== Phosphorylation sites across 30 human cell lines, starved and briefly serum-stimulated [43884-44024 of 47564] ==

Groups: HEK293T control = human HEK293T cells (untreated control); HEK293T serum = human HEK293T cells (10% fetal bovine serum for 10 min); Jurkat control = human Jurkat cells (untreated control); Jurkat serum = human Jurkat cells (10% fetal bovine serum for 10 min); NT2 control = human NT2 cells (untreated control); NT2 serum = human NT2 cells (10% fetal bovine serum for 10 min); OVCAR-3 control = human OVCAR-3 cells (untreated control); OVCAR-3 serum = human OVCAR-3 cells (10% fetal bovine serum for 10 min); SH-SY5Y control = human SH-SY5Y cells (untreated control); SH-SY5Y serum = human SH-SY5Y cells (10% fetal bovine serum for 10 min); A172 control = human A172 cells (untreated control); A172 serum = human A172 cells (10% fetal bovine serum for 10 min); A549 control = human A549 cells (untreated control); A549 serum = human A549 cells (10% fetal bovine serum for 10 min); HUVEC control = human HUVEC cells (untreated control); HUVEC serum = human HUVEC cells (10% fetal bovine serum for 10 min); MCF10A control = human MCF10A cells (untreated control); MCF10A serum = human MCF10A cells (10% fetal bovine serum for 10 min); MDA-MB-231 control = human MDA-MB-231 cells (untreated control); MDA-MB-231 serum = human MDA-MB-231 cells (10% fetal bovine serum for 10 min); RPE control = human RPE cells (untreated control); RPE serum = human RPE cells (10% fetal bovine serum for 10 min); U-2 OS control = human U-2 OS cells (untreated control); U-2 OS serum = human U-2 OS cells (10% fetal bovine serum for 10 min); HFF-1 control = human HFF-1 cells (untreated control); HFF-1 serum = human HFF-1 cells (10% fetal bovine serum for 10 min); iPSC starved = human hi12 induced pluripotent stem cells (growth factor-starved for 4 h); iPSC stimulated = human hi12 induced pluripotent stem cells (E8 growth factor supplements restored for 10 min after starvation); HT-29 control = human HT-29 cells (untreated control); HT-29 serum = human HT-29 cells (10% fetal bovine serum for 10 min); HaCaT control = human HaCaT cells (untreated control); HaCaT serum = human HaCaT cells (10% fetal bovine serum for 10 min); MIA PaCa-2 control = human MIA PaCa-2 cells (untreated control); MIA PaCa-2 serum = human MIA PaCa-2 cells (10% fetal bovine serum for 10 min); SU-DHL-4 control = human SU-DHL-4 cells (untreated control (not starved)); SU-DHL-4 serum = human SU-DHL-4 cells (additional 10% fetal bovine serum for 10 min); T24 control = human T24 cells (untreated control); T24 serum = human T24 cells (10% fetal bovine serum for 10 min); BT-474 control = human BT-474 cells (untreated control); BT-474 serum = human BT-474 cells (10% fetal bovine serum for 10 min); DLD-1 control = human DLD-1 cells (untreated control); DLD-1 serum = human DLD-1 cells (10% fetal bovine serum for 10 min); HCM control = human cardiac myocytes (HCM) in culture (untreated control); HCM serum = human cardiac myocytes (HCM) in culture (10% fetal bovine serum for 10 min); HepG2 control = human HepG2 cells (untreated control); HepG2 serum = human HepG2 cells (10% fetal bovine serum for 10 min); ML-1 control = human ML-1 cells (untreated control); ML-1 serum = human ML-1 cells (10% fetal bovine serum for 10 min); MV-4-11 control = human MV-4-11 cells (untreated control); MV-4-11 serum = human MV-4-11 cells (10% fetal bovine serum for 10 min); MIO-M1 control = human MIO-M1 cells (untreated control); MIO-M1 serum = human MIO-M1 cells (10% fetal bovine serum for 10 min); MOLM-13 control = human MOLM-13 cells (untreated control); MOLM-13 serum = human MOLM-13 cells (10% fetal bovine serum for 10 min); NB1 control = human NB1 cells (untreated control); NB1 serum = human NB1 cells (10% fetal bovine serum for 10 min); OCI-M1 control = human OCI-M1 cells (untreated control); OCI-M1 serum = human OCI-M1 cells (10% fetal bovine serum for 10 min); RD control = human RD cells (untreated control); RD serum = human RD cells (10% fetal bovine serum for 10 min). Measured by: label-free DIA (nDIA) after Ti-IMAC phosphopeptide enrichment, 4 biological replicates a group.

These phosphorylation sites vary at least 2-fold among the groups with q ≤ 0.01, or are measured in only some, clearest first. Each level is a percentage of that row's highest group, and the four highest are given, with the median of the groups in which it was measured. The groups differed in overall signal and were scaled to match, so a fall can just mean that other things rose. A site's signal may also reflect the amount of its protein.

symbol	residue	accession	levels
PRR14	S242	Q9BWN1	MOLM-13 serum (100), HaCaT control (90), MOLM-13 control (89), BT-474 control (88), median of 32 (35)
SAP130	T355	Q9H0E3	T24 control (100), T24 serum (47), OCI-M1 serum (32), BT-474 serum (28), median of 10 (24)
CKAP5	S1423 and/or S1428	Q14008	OVCAR-3 serum (100), OVCAR-3 control (85), SH-SY5Y serum (64), SH-SY5Y control (63), median of 6 (63)
CCDC142	S9	Q17RM4	ML-1 serum (100), MV-4-11 serum (92), ML-1 control (76), MV-4-11 control (70), median of 6 (70)
IKZF1	T140	Q13422	MOLM-13 control (100), Jurkat serum (60), OCI-M1 control (59), MOLM-13 serum (55), median of 10 (48)
MIS18A	S36	Q9NYP9	MOLM-13 serum (100), MOLM-13 control (94), NT2 serum (24), NT2 control (13)
PCDHGC3	S784	Q9UN70	ML-1 control (100), MIO-M1 control (45), ML-1 serum (22), MIO-M1 serum (19), median of 6 (19)
ULK3	S219	Q6PHR2	T24 serum (100), T24 control (12)
CDC42BPA	S1672	Q5VT25	OCI-M1 control (100), OCI-M1 serum (78), RPE serum (70), HCM serum (62), median of 12 (37)
CBARP	T199	Q8N350	RD serum (100), Jurkat control (51), Jurkat serum (23), RD control (7)
HEMGN	S363	Q9BXL5	SU-DHL-4 serum (100), OCI-M1 control (48), SU-DHL-4 control (46), OCI-M1 serum (35), median of 6 (35)
PHF2	T716	O75151	NB1 control (100), BT-474 serum (55), MIO-M1 control (46), MIO-M1 serum (37), median of 12 (20)
COL16A1	T258	Q07092	HCM serum (100), HCM control (10)
SALL3	S633	Q9BXA9	NT2 serum (100), NT2 control (81), iPSC stimulated (39), iPSC starved (30)
FGD5	S1338	Q6ZNL6	HUVEC serum (100), NT2 control (20), NT2 serum (17), HUVEC control (17)
VTI1B	S185	Q9UEU0	HCM serum (100), HCM control (66), ML-1 serum (11), ML-1 control (9)
HNRNPD	S105	Q14103	MV-4-11 serum (100), MV-4-11 control (96), Jurkat serum (80), MOLM-13 serum (78), median of 10 (69)
DAPP1	Y139	Q9UN19	OVCAR-3 serum (100), SU-DHL-4 control (84), SU-DHL-4 serum (55), OVCAR-3 control (41), median of 6 (41)
HUWE1	S3228	Q7Z6Z7	MOLM-13 serum (100), OCI-M1 control (85), MOLM-13 control (67), OCI-M1 serum (60), median of 6 (60)
OTUD4	S385	Q01804	NT2 serum (100), iPSC starved (98), NT2 control (35), OCI-M1 serum (26), median of 8 (25)
WIZ	T989	O95785	BT-474 serum (100), SH-SY5Y control (67), BT-474 control (66), SH-SY5Y serum (56), median of 20 (33)
PPL	S931	O60437	T24 control (100), T24 serum (23), A549 control (9), A549 serum (9)
MDM1	S601	Q8TC05	SU-DHL-4 serum (100), NB1 serum (77), SU-DHL-4 control (64), NB1 control (40), median of 12 (13)
BRAF	S365	P15056	HFF-1 control (100), MIA PaCa-2 serum (73), HFF-1 serum (71), MIA PaCa-2 control (65), median of 60 (36)
CCDC88C	T684	Q9P219	HUVEC control (100), MV-4-11 control (68), MV-4-11 serum (16), HUVEC serum (8)
MAP2	S1795	P11137	RD control (100), RD serum (69), NB1 control (55), NB1 serum (54), median of 10 (35)
MBNL1	S56	Q9NR56	SU-DHL-4 control (100), SU-DHL-4 serum (77), MOLM-13 control (23), MOLM-13 serum (14)
KCNQ2	Y833	O43526	NB1 control (100), NB1 serum (72), MIA PaCa-2 control (62), SH-SY5Y control (48), median of 8 (46)
UBQLN4	S313	Q9NRR5	HepG2 control (100), HepG2 serum (16), MV-4-11 control (7), MV-4-11 serum (6)
PTPN13	Y943	Q12923	MDA-MB-231 serum (100), U-2 OS control (31), MDA-MB-231 control (27), U-2 OS serum (19), median of 6 (19)
ERMAP	S413	Q96PL5	MV-4-11 control (100), NB1 serum (16), MV-4-11 serum (8), NB1 control (5)
MAP2	T1625	P11137	SH-SY5Y serum (100), SH-SY5Y control (16)
IRAK4	S157	Q9NWZ3	HaCaT serum (100), T24 serum (48), HT-29 serum (29), HaCaT control (23), median of 6 (23)
CYLD	Y566	Q9NQC7	HCM serum (100), MV-4-11 control (94), MV-4-11 serum (59), HCM control (11)
PLCE1	S1132	Q9P212	A549 control (100), RD serum (59), MIA PaCa-2 control (57), MDA-MB-231 serum (55), median of 16 (23)
GOLGA8R	S496	I6L899	ML-1 serum (100), MV-4-11 serum (30), MOLM-13 control (30), MV-4-11 control (19), median of 6 (19)
WDR90	S270	Q96KV7	OVCAR-3 control (100), OVCAR-3 serum (38), A172 control (29), MV-4-11 control (15), median of 6 (15)
CHMP2A	S203	O43633	T24 serum (100), BT-474 control (68), OCI-M1 serum (66), BT-474 serum (65), median of 10 (36)
EP300	S227	Q09472	iPSC starved (100), iPSC stimulated (80), BT-474 serum (26), BT-474 control (23)
HNRNPL	Y92	P14866	SU-DHL-4 serum (100), SU-DHL-4 control (62), A549 serum (54), A549 control (53), median of 6 (53)
SIGIRR	S376	Q6IA17	OVCAR-3 serum (100), OVCAR-3 control (7)
LPAR6	T332	P43657	HepG2 control (100), HepG2 serum (80), MCF10A serum (48), HCM control (36), median of 6 (36)
DMTN	S14	Q08495	A549 control (100), MCF10A control (67), MCF10A serum (23), A549 serum (7)
SLC9A2	T746	Q9UBY0	BT-474 serum (100), BT-474 control (85), A549 serum (18), A549 control (13)
NVL	S207	O15381	Jurkat control (100), Jurkat serum (50), OCI-M1 serum (16), OCI-M1 control (10)
TJP2	S952	Q9UDY2	HT-29 serum (100), HT-29 control (52), OVCAR-3 serum (35), OVCAR-3 control (13)
PCF11	S851	O94913	Jurkat control (100), Jurkat serum (73), SH-SY5Y control (33), SH-SY5Y serum (11)
STX7	S125	O15400	SU-DHL-4 control (100), SU-DHL-4 serum (7)
MCM7	S678	P33993	BT-474 control (100), BT-474 serum (81), iPSC starved (78), DLD-1 control (73), median of 30 (37)
ENTR1	Y211	Q96C92	MCF10A serum (100), MCF10A control (90), iPSC stimulated (84), NT2 control (23), median of 6 (23)
RPLP0	S37	P05388	Jurkat control (100), Jurkat serum (51), SU-DHL-4 control (21), MOLM-13 serum (15), median of 6 (15)
BMPR2	S513	Q13873	MIO-M1 control (100), MIO-M1 serum (40), iPSC starved (26), iPSC stimulated (16)
MKI67	S2110	P46013	T24 control (100), T24 serum (73), U-2 OS control (45), iPSC starved (28), median of 6 (28)
TNRC6C	T1459	Q9HCJ0	A172 control (100), A172 serum (47), OVCAR-3 control (39), OVCAR-3 serum (30), median of 8 (28)
POMP	S51	Q9Y244	MOLM-13 control (100), MOLM-13 serum (49), MV-4-11 control (37), iPSC starved (11), median of 6 (11)
ZC3H4	S1108	Q9UPT8	OVCAR-3 control (100), OVCAR-3 serum (7)
APBB2	T581	Q92870	HUVEC serum (100), HUVEC control (78), MCF10A serum (48), U-2 OS serum (42), median of 6 (42)
UFD1	S181	Q92890	ML-1 serum (100), BT-474 control (86), ML-1 control (40), HCM control (22), median of 6 (22)
C16orf54	S135	Q6UWD8	MOLM-13 control (100), MOLM-13 serum (68), Jurkat serum (27), SU-DHL-4 control (18), median of 6 (18)
AXIN1	S579	O15169	ML-1 serum (100), ML-1 control (12)
GIT2	S499	Q14161	MIO-M1 control (100), ML-1 control (68), ML-1 serum (61), MIO-M1 serum (7)
CSNK1D	S383	P48730	BT-474 control (100), BT-474 serum (88), SH-SY5Y control (58), SH-SY5Y serum (19), median of 6 (19)
MDH2	T235	P40926	SU-DHL-4 control (100), HT-29 serum (87), SU-DHL-4 serum (86), HT-29 control (68), median of 10 (57)
RHOBTB3	S32	O94955	DLD-1 control (100), ML-1 control (43), DLD-1 serum (15), ML-1 serum (6)
SMTN	S301	P53814	T24 control (100), T24 serum (56), HUVEC serum (19), HUVEC control (13)
TSNAX	S277	Q99598	RD control (100), RD serum (86), NB1 serum (76), HepG2 control (62), median of 10 (43)
SYNE1	S8727	Q8NF91	T24 serum (100), T24 control (89), SU-DHL-4 serum (77), A172 control (62), median of 6 (62)
TPM4	Y126	P67936	SU-DHL-4 serum (100), MV-4-11 serum (73), MV-4-11 control (72), SU-DHL-4 control (70), median of 8 (48)
NACC2	S457	Q96BF6	HCM control (100), ML-1 control (15), ML-1 serum (15), HCM serum (10)
EPB41L3	T837	Q9Y2J2	U-2 OS control (100), U-2 OS serum (8)
AKAP6	S1066	Q13023	OVCAR-3 serum (100), OVCAR-3 control (88), NB1 control (61), NB1 serum (40), median of 6 (40)
MACF1	S4459	Q9UPN3	HT-29 control (100), HT-29 serum (82), BT-474 control (46), BT-474 serum (30), median of 8 (27)
AGO1	S832	Q9UL18	SH-SY5Y serum (100), ML-1 serum (52), SH-SY5Y control (19), ML-1 control (12)
REM2	S68	Q8IYK8	iPSC starved (100), OVCAR-3 control (56), OVCAR-3 serum (26), SH-SY5Y serum (17), median of 6 (17)
PLEC	S4607	Q15149	ML-1 control (100), ML-1 serum (96), MOLM-13 serum (67), MOLM-13 control (9)
PCDH9	S858	Q9HC56	A549 serum (100), A549 control (94), NB1 control (32), NB1 serum (17)
ZEB1	S319	P37275	NB1 control (100), SH-SY5Y control (82), NB1 serum (81), RD control (73), median of 16 (55)
GLIPR2	S99	Q9H4G4	HFF-1 control (100), HFF-1 serum (76), HCM control (64), HCM serum (51), median of 8 (40)
PAWR	T267	Q96IZ0	T24 control (100), T24 serum (80), A549 control (70), A549 serum (57), median of 8 (37)
ARHGAP32	S662	A7KAX9	HT-29 serum (100), HT-29 control (82), HaCaT control (50), BT-474 control (49), median of 8 (34)
GPI	S237	P06744	MV-4-11 control (100), MV-4-11 serum (100), A549 control (72), BT-474 control (70), median of 8 (59)
RPL3	T223	P39023	MOLM-13 serum (100), MOLM-13 control (70), MV-4-11 serum (30), MV-4-11 control (13)
HMGB2	S107	P26583	SU-DHL-4 control (100), MV-4-11 control (79), Jurkat control (67), MV-4-11 serum (67), median of 10 (41)
RFX7	S681	Q2KHR2	OVCAR-3 serum (100), OVCAR-3 control (8)
PPIG	S753	Q13427	SU-DHL-4 serum (100), Jurkat control (67), SU-DHL-4 control (63), MIA PaCa-2 control (39), median of 8 (34)
MYH14	S652	Q7Z406	HT-29 serum (100), HT-29 control (8)
ODF2	T92	Q5BJF6	MV-4-11 control (100), MOLM-13 serum (56), MV-4-11 serum (56), MOLM-13 control (46), median of 8 (35)
FHOD1	T495	Q9Y613	U-2 OS serum (100), NB1 control (49), NB1 serum (30), U-2 OS control (16)
ALS2	S489	Q96Q42	A549 control (100), A549 serum (81), SH-SY5Y control (65), A172 control (25), median of 10 (19)
ATAD2	S25	Q6PL18	U-2 OS control (100), MOLM-13 serum (80), OCI-M1 control (56), U-2 OS serum (42), median of 6 (42)
TOX	S216	O94900	Jurkat control (100), Jurkat serum (23), SU-DHL-4 serum (11), SU-DHL-4 control (10)
GAK	S589	O14976	BT-474 serum (100), BT-474 control (81), MV-4-11 control (51), MV-4-11 serum (28), median of 6 (28)
MATK	S26	P42679	MOLM-13 control (100), MOLM-13 serum (76), OCI-M1 control (55), MV-4-11 serum (52), median of 6 (52)
EPS15	S675	P42566	U-2 OS serum (100), U-2 OS control (8)
RESF1	S555	Q9HCM1	Jurkat control (100), T24 control (73), MV-4-11 serum (52), NT2 control (36), median of 8 (25)
ANK2	S2458	Q01484	NB1 control (100), NB1 serum (86), OVCAR-3 control (75), SH-SY5Y control (33), median of 6 (33)
SPECC1	T335	Q5M775	HT-29 serum (100), BT-474 serum (32), HT-29 control (9), BT-474 control (9)
USP6NL	S751	Q92738	OVCAR-3 serum (100), OVCAR-3 control (9)
ILKAP	S102	Q9H0C8	MOLM-13 serum (100), MOLM-13 control (91), OCI-M1 control (29), OCI-M1 serum (24)
NELFA	S363	Q9H3P2	HT-29 serum (100), HT-29 control (92), SU-DHL-4 control (82), MIA PaCa-2 serum (73), median of 60 (44)
SSX2IP	S542	Q9Y2D8	OVCAR-3 control (100), MIO-M1 serum (39), OVCAR-3 serum (13), MIO-M1 control (6)
DOCK6	S1190	Q96HP0	OVCAR-3 serum (100), OVCAR-3 control (14)
TTC28	T1378	Q96AY4	SH-SY5Y control (100), SH-SY5Y serum (8)
PRKCA	S10	P17252	HCM control (100), HepG2 serum (66), HepG2 control (45), HCM serum (14)
ZDHHC20	S315	Q5W0Z9	DLD-1 control (100), DLD-1 serum (94), iPSC starved (56), iPSC stimulated (46), median of 8 (44)
NKTR	T127	P30414	HUVEC serum (100), HUVEC control (7)
BRCA1	T374	P38398	SU-DHL-4 control (100), SU-DHL-4 serum (11)
SUSD3	S143	Q96L08	MV-4-11 serum (100), MV-4-11 control (99), SU-DHL-4 serum (92), SU-DHL-4 control (64), median of 6 (64)
PHLDB3	T499	Q6NSJ2	BT-474 serum (100), BT-474 control (56), HepG2 serum (25), HepG2 control (7)
JUND	S131	P17535	MOLM-13 control (100), MOLM-13 serum (92), U-2 OS serum (13), U-2 OS control (12)
CEBPB	S257	P17676	T24 serum (100), T24 control (96), OVCAR-3 control (53), OVCAR-3 serum (6)
BRCA1	T549	P38398	U-2 OS serum (100), U-2 OS control (63), SU-DHL-4 serum (20), SU-DHL-4 control (12)
KLHL36	S17	Q8N4N3	A172 control (100), OVCAR-3 serum (87), RD control (78), A172 serum (74), median of 26 (51)
TXNIP	S298	Q9H3M7	OCI-M1 control (100), OCI-M1 serum (88), MOLM-13 serum (76), MOLM-13 control (65), median of 6 (65)
AHNAK	S3611	Q09666	HFF-1 serum (100), HFF-1 control (81), MIO-M1 serum (60), OVCAR-3 control (33), median of 8 (30)
TMEM63A	T243	O94886	T24 serum (100), T24 control (7)
VANGL2	S309	Q9ULK5	NB1 serum (100), NB1 control (60), iPSC stimulated (21), iPSC starved (10)
TRMT112	S125	Q9UI30	Jurkat control (100), Jurkat serum (96), OCI-M1 control (70), A172 control (19), median of 6 (19)
TLK2	S94	Q86UE8	A549 serum (100), A549 control (8)
SENP1	S108	Q9P0U3	MCF10A control (100), Jurkat control (60), MCF10A serum (58), U-2 OS serum (30), median of 6 (30)
AKAP13	S2566	Q12802	iPSC stimulated (100), DLD-1 serum (70), iPSC starved (54), DLD-1 control (7)
ZBTB38	S181	Q8NAP3	RPE serum (100), HFF-1 serum (43), RPE control (24), HFF-1 control (8)
KIAA1217	S1711	Q5T5P2	HaCaT control (100), HaCaT serum (56), OVCAR-3 control (55), iPSC starved (32), median of 6 (32)
RUNX1	S435	Q01196	OCI-M1 serum (100), OCI-M1 control (99), MOLM-13 control (91), MV-4-11 serum (89), median of 8 (79)
NME3	S139	Q13232	HCM control (100), HCM serum (75), ML-1 serum (63), ML-1 control (36), median of 6 (36)
ABL1	S917	P00519	NT2 control (100), BT-474 serum (95), iPSC starved (94), BT-474 control (91), median of 54 (57)
ZSCAN29	S580	Q8IWY8	HepG2 serum (100), HepG2 control (50), RD control (15), RD serum (5)
RABL6	T407	Q3YEC7	BT-474 serum (100), BT-474 control (8)
ZFC3H1	S127	O60293	MV-4-11 control (100), HT-29 serum (58), MV-4-11 serum (10), HT-29 control (8)
ATXN2L	S615	Q8WWM7	RD serum (100), RD control (97), U-2 OS serum (38), U-2 OS control (28), median of 6 (28)
ABLIM1	S465	O14639	OVCAR-3 control (100), U-2 OS serum (63), HUVEC control (55), DLD-1 serum (51), median of 12 (35)
SRM	S116	P19623	NT2 serum (100), MIO-M1 control (72), MIO-M1 serum (19), NT2 control (8)
CEBPA	S266	P49715	MV-4-11 control (100), MV-4-11 serum (97), MOLM-13 control (30), MOLM-13 serum (26)
JADE3	Y733	Q92613	RPE serum (100), RPE control (68), ML-1 serum (51), ML-1 control (14)
IFNGR1	T330	P15260	MCF10A control (100), MCF10A serum (8)
DHX38	S199	Q92620	A172 control (100), A172 serum (13)
SHKBP1	S476	Q8TBC3	SH-SY5Y control (100), BT-474 serum (79), MDA-MB-231 serum (71), SH-SY5Y serum (71), median of 10 (33)
CYLD	S560	Q9NQC7	HCM control (100), HCM serum (72), MCF10A serum (24), MCF10A control (7)
MACF1	S2376	Q9UPN3	MOLM-13 serum (100), MOLM-13 control (7)
PRAG1	S492	Q86YV5	ML-1 serum (100), BT-474 serum (62), MOLM-13 serum (25), ML-1 control (21), median of 6 (21)
TRIO	S1745	O75962	A172 control (100), A172 serum (81), SH-SY5Y control (28), SH-SY5Y serum (17)